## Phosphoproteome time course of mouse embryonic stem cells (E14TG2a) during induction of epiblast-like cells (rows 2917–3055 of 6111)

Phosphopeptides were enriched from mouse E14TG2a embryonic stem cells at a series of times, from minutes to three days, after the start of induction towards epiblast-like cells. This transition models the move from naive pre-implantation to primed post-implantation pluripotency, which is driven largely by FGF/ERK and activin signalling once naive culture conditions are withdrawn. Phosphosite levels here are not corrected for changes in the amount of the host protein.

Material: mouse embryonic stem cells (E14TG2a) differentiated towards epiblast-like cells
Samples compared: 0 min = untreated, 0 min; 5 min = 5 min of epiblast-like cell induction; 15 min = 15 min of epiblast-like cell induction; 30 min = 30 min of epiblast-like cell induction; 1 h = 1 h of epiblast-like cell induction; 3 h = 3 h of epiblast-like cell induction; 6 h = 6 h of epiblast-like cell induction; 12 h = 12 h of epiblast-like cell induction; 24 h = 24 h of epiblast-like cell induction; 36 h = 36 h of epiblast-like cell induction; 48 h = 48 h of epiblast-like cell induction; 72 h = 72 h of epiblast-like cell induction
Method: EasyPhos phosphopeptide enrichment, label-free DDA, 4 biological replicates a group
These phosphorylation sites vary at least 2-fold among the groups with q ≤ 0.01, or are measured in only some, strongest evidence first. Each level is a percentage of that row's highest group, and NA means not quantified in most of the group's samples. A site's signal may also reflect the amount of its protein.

gene,residue,protein id,name,0 min,5 min,15 min,30 min,1 h,3 h,6 h,12 h,24 h,36 h,48 h,72 h
Dcp1a,S545,Q91YD3,mRNA-decapping enzyme 1A,100,70,60,17,40,57,57,50,51,30,36,40
Mxra7,S118,Q9CZH7,Matrix-remodeling-associated protein 7,35,39,38,33,30,NA,NA,NA,46,64,72,100
Asap1,S1045,Q9QWY8,"Arf-GAP with SH3 domain, ANK repeat and PH domain-containing protein 1",79,100,81,67,57,50,49,32,68,36,34,31
Mrtfa,S548,Q8K4J6,Myocardin-related transcription factor A,28,89,100,100,55,24,NA,38,47,68,46,56
Arhgap17,S575,Q3UIA2,Rho GTPase-activating protein 17,93,100,85,92,92,77,79,65,58,49,56,17
Nufip1,S333,Q9QXX8,FMR1-interacting protein NUFIP1,37,27,35,46,44,54,52,46,62,77,100,98
Cd2ap,S232,Q9JLQ0,CD2-associated protein,NA,100,93,73,64,56,20,12,NA,43,23,10
Rai14,S286,Q9EP71,Ankycorbin,NA,67,29,29,14,29,26,21,39,58,30,100
Cep170b,S534,Q80U49,Centrosomal protein of 170 kDa protein B,32,16,17,28,10,26,33,23,31,27,35,100
Nsd2,T110,Q8BVE8,Histone-lysine N-methyltransferase NSD2,30,33,28,29,31,31,36,30,32,32,56,100
Efr3a,S692,Q8BG67,Protein EFR3 homolog A,96,100,78,54,62,54,55,52,48,29,19,37
Magea2,S51 and/or S55,Q9R2A2,MAGE family member A2,NA,28,30,38,34,17,46,59,96,100,NA,NA
Tp53bp1,S1632,P70399,TP53-binding protein 1,28,28,41,40,26,26,46,43,42,73,93,100
Zzef1,S1515,Q5SSH7,Zinc finger ZZ-type and EF-hand domain-containing protein 1,36,100,55,71,46,37,27,16,22,47,20,9
Map7,S336,O88735,Ensconsin,44,41,59,39,47,74,100,84,63,48,49,18
Rps28,S23,P62858,Small ribosomal subunit protein eS28,96,94,100,NA,59,36,34,32,25,50,41,NA
Eif4b,S422,Q8BGD9,Eukaryotic translation initiation factor 4B,26,84,77,100,91,72,56,67,50,86,66,34
Esf1,S689,Q3V1V3,ESF1 homolog,41,41,42,42,38,39,36,40,34,43,100,86
Caprin2,S391,Q05A80,Caprin-2,49,50,39,50,53,54,43,58,96,100,82,43
Ranbp2,S2083,Q9ERU9,E3 SUMO-protein ligase RanBP2,17,66,89,100,49,52,30,23,18,17,18,24
Psma5,S16,Q9Z2U1,Proteasome subunit alpha type-5,35,41,47,44,38,42,68,50,61,100,50,27
Ranbp2,S2291,Q9ERU9,E3 SUMO-protein ligase RanBP2,NA,NA,NA,NA,13,26,79,67,100,97,80,58
Ripk2,S364,P58801,Receptor-interacting serine/threonine-protein kinase 2,98,100,75,89,73,58,55,47,50,52,40,28
Supt3,S325,Q8BVY4,"SPT3, SAGA and STAGA complex component",52,100,90,NA,37,67,52,38,24,41,50,70
Scrib,S750,Q80U72,Protein scribble homolog,NA,28,21,31,30,NA,NA,NA,60,94,100,NA
Rif1,S391,Q6PR54,Telomere-associated protein RIF1,60,65,60,37,44,54,74,54,80,100,65,49
Klf10,S205,O89091,Krueppel-like factor 10,80,77,65,50,30,87,34,68,53,97,100,66
Nrbp1,T433,Q99J45,Nuclear receptor-binding protein,65,48,55,49,50,43,57,40,35,30,61,100
Mga,S2837,A2AWL7,MAX gene-associated protein,72,89,100,84,94,87,55,39,36,27,21,40
Tmf1,S340,B9EKI3,TATA element modulatory factor,100,73,89,98,80,90,81,67,30,41,26,52
Tbrg1,S405,Q3UB74,Transforming growth factor beta regulator 1,54,52,21,23,18,37,21,32,17,36,100,86
Ksr1,T256,Q61097,Kinase suppressor of Ras 1,100,98,NA,17,NA,58,67,40,39,NA,10,NA
Gipc1,T238,Q9Z0G0,PDZ domain-containing protein GIPC1,100,54,79,14,25,13,NA,11,NA,NA,16,18
Ckap2,T561,Q3V1H1,Cytoskeleton-associated protein 2,68,34,48,22,34,67,100,45,98,56,19,20
Ticrr,S1531,Q8BQ33,Treslin,36,69,58,52,68,100,89,57,39,31,28,25
Cul4b,S154,A2A432,Cullin-4B,19,24,NA,15,30,30,51,33,51,100,43,35
Myh10,S1956,Q61879,Myosin-10,37,44,35,53,48,20,10,24,23,48,35,100
Ptms,S5,Q9D0J8,Parathymosin,100,91,82,76,67,69,50,29,40,23,59,36
Pard3,S695,Q99NH2,Partitioning defective 3 homolog,18,54,82,99,100,29,32,22,28,36,34,73
Dvl2,S618,Q60838,Segment polarity protein dishevelled homolog DVL-2,49,45,37,32,32,51,25,49,67,80,95,100
Nufip2,S626,Q5F2E7,FMR1-interacting protein NUFIP2,43,66,75,93,100,54,51,38,44,54,33,30
Kat7,S59,Q5SVQ0,Histone acetyltransferase KAT7,72,44,38,41,52,95,95,100,84,64,63,60
Mdc1,T444,Q5PSV9,Mediator of DNA damage checkpoint protein 1,77,11,57,24,66,85,81,47,48,36,22,100
Tpr,S1730,F6ZDS4,Nucleoprotein TPR,NA,100,90,43,21,NA,NA,NA,NA,NA,NA,NA
Kat7,S140,Q5SVQ0,Histone acetyltransferase KAT7,100,22,NA,14,NA,31,53,94,58,42,48,42
A430005L14Rik,T119,Q80WR5,UPF0688 protein C1orf174 homolog,61,88,100,66,35,57,44,34,31,38,NA,50
Myc,S86,P01108,Myc proto-oncogene protein,NA,20,25,22,31,51,69,69,100,95,44,NA
Mycbp2,S2859,Q7TPH6,E3 ubiquitin-protein ligase MYCBP2,42,42,26,34,29,29,29,48,46,48,85,100
Phactr4,S420 and/or T425,Q501J7,Phosphatase and actin regulator 4,27,100,70,NA,25,NA,18,NA,17,NA,NA,NA
Wdr43,S588,Q6ZQL4,WD repeat-containing protein 43,NA,35,34,20,27,62,69,91,47,73,100,94
Prom2,S819,Q3UUY6,Prominin-2,NA,NA,NA,NA,NA,NA,NA,NA,NA,23,73,100
Hmga2,S44,P52927,High mobility group protein HMGI-C,38,44,44,34,31,59,59,77,100,69,64,49
Slc16a1,S213,P53986,Monocarboxylate transporter 1,53,31,35,40,47,75,69,73,76,64,72,100
Trio,S2458 and/or S2462,Q0KL02,Triple functional domain protein,NA,41,40,39,33,13,NA,NA,30,79,72,100
Arhgdia,S34,Q99PT1,Rho GDP-dissociation inhibitor 1,26,NA,43,60,59,67,56,49,73,71,88,100
Mcm6,S704,P97311,DNA replication licensing factor MCM6,34,54,44,52,43,29,27,34,37,27,100,60
Dock7,S910,Q8R1A4,Dedicator of cytokinesis protein 7,89,64,68,98,94,54,31,18,35,33,56,100
Skt,S147,A2AQ25,Sickle tail protein,83,10,37,NA,NA,NA,11,100,86,57,26,NA
Pom121,S413,Q8K3Z9,Nuclear envelope pore membrane protein POM 121,31,55,52,53,47,35,18,46,36,41,61,100
Rtn4,S221,Q99P72,Reticulon-4,NA,NA,91,100,14,49,44,25,22,28,34,27
Ccdc88c,S1578,Q6VGS5,Protein Daple,100,88,49,19,21,41,25,22,NA,40,NA,NA
Parva,T3,Q9EPC1,Alpha-parvin,46,57,75,95,100,NA,68,58,43,NA,16,77
Ncam1,S887,P13595,Neural cell adhesion molecule 1,100,67,57,66,52,47,50,30,27,NA,NA,NA
Dusp6,S182,Q9DBB1,Dual specificity protein phosphatase 6,NA,NA,NA,NA,NA,53,37,32,23,56,42,100
Stmn2,S97,P55821,Stathmin-2,39,33,26,43,36,55,67,64,100,62,NA,NA
Fam160a2,S524,J3QP99,FTS and Hook-interacting protein,93,100,54,14,NA,NA,NA,NA,NA,NA,21,22
Ap4e1,S851,Q80V94,AP-4 complex subunit epsilon-1,29,89,100,62,48,NA,NA,NA,NA,NA,14,NA
Smn1,S28,P97801,Survival motor neuron protein,44,46,34,53,48,37,37,49,68,85,100,85
Nup98,S1063,Q6PFD9,Nuclear pore complex protein Nup98-Nup96,57,66,100,84,77,44,25,NA,21,26,20,81
Epb4.1l1,S541,A2AUK5,Band 4.1-like protein 1,7,11,74,56,100,73,9,17,36,17,14,NA
Prkar1a,S77,Q9DBC7,cAMP-dependent protein kinase type I-alpha regulatory subunit,NA,31,59,84,100,NA,29,27,24,64,94,NA
Atg2b,S240,Q80XK6,Autophagy-related protein 2 homolog B,32,68,85,94,96,97,82,79,71,82,99,100
Psmd1,T311,Q3TXS7,26S proteasome non-ATPase regulatory subunit 1,26,15,23,25,49,49,58,50,55,47,73,100
Huwe1,S3922,Q7TMY8,E3 ubiquitin-protein ligase HUWE1,43,84,91,100,83,41,31,29,28,33,49,49
Srgap1,T978,Q91Z69,SLIT-ROBO Rho GTPase-activating protein 1,100,36,18,NA,12,13,30,9,15,NA,NA,8
Dot1l,S784,Q6XZL8,"Histone-lysine N-methyltransferase, H3 lysine-79 specific",99,47,98,63,33,69,23,22,14,100,69,22
Gtse1,S398,Q8R080,G2 and S phase-expressed protein 1,55,69,70,37,61,67,77,62,85,100,40,28
Ptpn13,S2059,Q64512,Tyrosine-protein phosphatase non-receptor type 13,NA,NA,NA,NA,NA,NA,NA,NA,19,43,82,100
Bnc2,S857,Q8BMQ3,Zinc finger protein basonuclin-2,22,28,37,21,NA,NA,36,56,100,NA,56,NA
Ticrr,S599,Q8BQ33,Treslin,79,76,54,78,87,100,79,66,44,36,37,34
Prkaa1,S527,Q5EG47,5'-AMP-activated protein kinase catalytic subunit alpha-1,80,34,79,100,49,36,32,45,27,18,22,36
Vps13a,S845,Q5H8C4,Intermembrane lipid transfer protein VPS13A,NA,60,100,54,53,37,NA,NA,16,22,NA,NA
Uck2,S254,Q99PM9,Uridine-cytidine kinase 2,18,46,40,28,46,66,58,64,48,100,66,34
Lmtk2,S797,Q3TYD6,Serine/threonine-protein kinase LMTK2,100,21,31,26,42,77,73,70,93,59,58,34
Pcf11,S788,G3X9Z4,Pre-mRNA cleavage complex 2 protein Pcf11,NA,16,28,100,52,NA,NA,NA,NA,NA,NA,NA
Wnk3,S1595,Q80XP9,Serine/threonine-protein kinase WNK3,NA,100,97,92,65,45,38,61,90,94,67,50
Mki67,T527,E9PVX6,Proliferation marker protein Ki-67,17,11,21,11,13,14,23,17,36,42,35,100
Gab1,S251,Q9QYY0,GRB2-associated-binding protein 1,10,100,82,71,55,33,NA,24,NA,45,NA,NA
Zfand5,S48,O88878,AN1-type zinc finger protein 5,34,18,33,36,30,37,48,62,52,100,37,38
Cars1,S390,Q9ER72,"Cysteine--tRNA ligase, cytoplasmic",90,100,68,82,58,38,35,24,26,NA,NA,16
Synj1,S1175,Q8CHC4,Synaptojanin-1,100,55,39,29,31,56,70,50,30,16,NA,20
Ticrr,S1846,Q8BQ33,Treslin,NA,86,100,77,90,70,52,30,19,24,14,17
Zfyve16,S888,Q80U44,Zinc finger FYVE domain-containing protein 16,NA,64,100,77,57,27,NA,NA,NA,18,NA,19
Rrm2,S20,P11157,Ribonucleoside-diphosphate reductase subunit M2,64,53,31,41,30,37,42,45,71,100,52,19
Smarcad1,S212,Q04692,SWI/SNF-related matrix-associated actin-dependent regulator of chromatin subfamily A containing DEAD/H box 1,46,NA,NA,NA,NA,17,NA,50,35,26,95,100
Kansl3,S511 and/or S515,A2RSY1,KAT8 regulatory NSL complex subunit 3,65,NA,NA,NA,36,NA,NA,NA,NA,13,NA,100
Srrm2,S1287,Q8BTI8,Serine/arginine repetitive matrix protein 2,46,46,48,45,49,38,53,52,75,79,100,94
Mdm2,S161,P23804,E3 ubiquitin-protein ligase Mdm2,51,62,65,74,100,59,39,33,20,64,23,35
Foxm1,S332,O08696,Forkhead box protein M1,100,53,64,59,27,NA,85,53,37,43,17,NA
Dpysl2,S518,O08553,Dihydropyrimidinase-related protein 2,NA,41,52,60,100,99,91,90,34,NA,18,98
Usp10,S364,P52479,Ubiquitin carboxyl-terminal hydrolase 10,NA,59,70,84,100,78,55,47,54,98,43,27
Dnmt3l,S40,Q9CWR8,DNA (cytosine-5)-methyltransferase 3-like,NA,NA,NA,NA,NA,NA,NA,NA,57,100,85,15
Gnl2,S515,Q99LH1,Nucleolar GTP-binding protein 2,NA,53,38,NA,NA,NA,NA,38,20,47,100,97
Trim24,S691,Q64127,Transcription intermediary factor 1-alpha,NA,NA,11,NA,NA,NA,59,61,31,NA,58,100
Fndc3a,S244,Q8BX90,Fibronectin type-III domain-containing protein 3A,NA,64,100,67,32,NA,NA,NA,NA,14,NA,NA
Tom1,S176,O88746,Target of Myb1 membrane trafficking protein,23,87,97,100,45,27,13,16,NA,NA,19,41
Atn1,S79,O35126,Atrophin-1,36,64,60,97,100,87,71,63,49,33,32,33
Mtdh,S110,Q80WJ7,Protein LYRIC,NA,NA,89,100,17,65,54,26,18,75,51,48
Hbp1,S135,Q8R316,HMG box-containing protein 1,100,63,59,30,18,87,NA,NA,NA,NA,NA,45
Tanc1,S1436,Q0VGY8,Protein TANC1,100,16,75,74,88,77,83,100,94,69,50,42
Kidins220,S882 and/or S885,E9Q9B7,Kinase D-interacting substrate of 220 kDa,NA,12,NA,29,NA,35,NA,100,NA,63,NA,NA
Rps6kc1,S599,Q8BLK9,Ribosomal protein S6 kinase delta-1,55,100,NA,NA,17,NA,NA,NA,NA,30,26,29
Afdn,T1334,Q9QZQ1,Afadin,46,26,18,15,NA,22,31,39,55,NA,96,100
Ppwd1,S39,Q8CEC6,Peptidylprolyl isomerase domain and WD repeat-containing protein 1,NA,59,72,100,81,61,45,26,51,45,65,65
Aldoa,S46,P05064,Fructose-bisphosphate aldolase,38,46,64,71,72,82,60,40,31,39,48,100
Ercc6l,S864,Q8BHK9,DNA excision repair protein ERCC-6-like,43,50,47,16,36,46,58,31,64,100,49,55
Macf1,S7259,E9PVY8,Microtubule-actin cross-linking factor 1,100,84,71,22,49,43,63,42,87,87,60,32
Etv6,S215,P97360,Transcription factor ETV6,NA,48,100,43,32,32,35,11,48,13,37,24
Eif4g3,S436,Q80XI3,Eukaryotic translation initiation factor 4 gamma 3,54,90,80,65,100,77,56,38,46,27,30,90
Kank3,S163,Q9Z1P7,KN motif and ankyrin repeat domain-containing protein 3,51,38,72,57,46,70,100,97,67,16,15,20
Mtcl1,S285,Q3UHU5,Microtubule cross-linking factor 1,38,38,31,25,25,21,21,17,58,72,100,43
Gemin5,S274,Q8BX17,Gem-associated protein 5,NA,NA,NA,NA,23,NA,32,37,49,100,97,58
Tle4,S273,Q62441,Transducin-like enhancer protein 4,21,24,20,26,33,36,40,52,68,86,100,29
Kif20b,S558,Q80WE4,Kinesin-like protein KIF20B,NA,NA,NA,NA,16,37,69,NA,68,100,NA,27
Pcm1,S1959,Q9R0L6,Pericentriolar material 1 protein,39,48,56,100,71,47,43,39,39,39,32,32
Znf800,S460,Q0VEE6,Zinc finger protein 800,65,89,96,48,68,76,100,92,69,29,NA,22
Cdc42bpa,S1711,Q3UU96,Serine/threonine-protein kinase MRCK alpha,47,NA,NA,16,29,NA,71,100,70,44,40,50
Dnmt1,S190,P13864,DNA (cytosine-5)-methyltransferase 1,NA,24,30,NA,54,NA,59,NA,84,83,100,95
Ralgps2,S296,Q9ERD6,Ras-specific guanine nucleotide-releasing factor RalGPS2,43,21,22,37,37,61,83,96,73,79,100,100
Plekhg1,S761,F6S200,"Pleckstrin homology domain containing, family G (with RhoGef domain) member 1",49,32,30,100,70,67,53,80,64,36,37,NA
Ect2,S5,Q07139,Protein ECT2,19,59,98,94,100,46,45,23,34,37,21,25
FAM120A,S433,Q6A0A9,Constitutive coactivator of PPAR-gamma-like protein 1,75,75,65,74,66,65,66,100,74,70,50,31
Nhsl1,S1459,Q8CAF4,NHS-like protein 1,40,54,NA,52,69,70,64,100,63,35,NA,23
Hjurp,S511,Q6PG16,Holliday junction recognition protein,NA,NA,18,29,NA,25,28,27,47,62,100,59
Asxl2,S395,Q8BZ32,Putative Polycomb group protein ASXL2,100,99,93,83,95,75,59,41,47,40,52,71
Patl1,S179,Q3TC46,Protein PAT1 homolog 1,47,59,41,62,73,98,100,93,43,70,59,30
Ppp1r12a,S472,Q9DBR7,Protein phosphatase 1 regulatory subunit 12A,20,91,100,56,46,NA,NA,NA,NA,NA,NA,NA
Gapvd1,S746,Q6PAR5,GTPase-activating protein and VPS9 domain-containing protein 1,20,84,81,89,100,64,63,48,39,90,35,59
Foxk1,S235,P42128,Forkhead box protein K1,24,31,NA,25,20,17,12,22,70,18,85,100